## Plasma proteome of ApoE-knockout mice with or without additional Stabilin-1 or Stabilin-2 knockout

Stabilin-1 and Stabilin-2 are scavenger receptors found mainly on liver sinusoidal endothelial cells, where they take up and clear a range of circulating molecules from the blood. ApoE-knockout mice develop atherosclerosis and were crossed with Stab1- or Stab2-knockout mice. Plasma was compared between the three genotypes to see which circulating proteins change when either receptor is missing.

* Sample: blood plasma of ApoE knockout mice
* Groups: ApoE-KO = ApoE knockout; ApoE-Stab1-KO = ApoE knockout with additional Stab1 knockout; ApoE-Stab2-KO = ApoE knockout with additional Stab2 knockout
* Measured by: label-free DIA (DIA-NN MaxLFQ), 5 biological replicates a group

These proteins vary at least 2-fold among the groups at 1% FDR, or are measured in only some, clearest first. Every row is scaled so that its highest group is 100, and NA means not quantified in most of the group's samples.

gene,description,ApoE-KO,ApoE-Stab1-KO,ApoE-Stab2-KO
Igfbp5,Insulin-like growth factor-binding protein 5,100,76,11
Igfbp3,Insulin-like growth factor-binding protein 3,100,92,25
Erap1,Endoplasmic reticulum aminopeptidase 1,27,100,24
Lamb1,Laminin subunit beta-1,29,22,100
Ywhae,14-3-3 protein epsilon,30,100,24
Hspg2,Basement membrane-specific heparan sulfate proteoglycan core protein,31,100,33
Reln,Reelin,34,36,100
Ace,Angiotensin-converting enzyme,41,100,32
Gda,Guanine deaminase,40,100,41
Gpx3,Glutathione peroxidase 3,43,100,46

Reelin, which this study identified as a Stabilin ligand, is highest in ApoE-Stab2-KO plasma, as expected if loss of the receptor slows its clearance; laminin beta-1 peaks in the same group. Perlecan (Hspg2), angiotensin-converting enzyme and Erap1 are highest in ApoE-Stab1-KO plasma, while IGF-binding proteins 3 and 5 are lowest in ApoE-Stab2-KO plasma.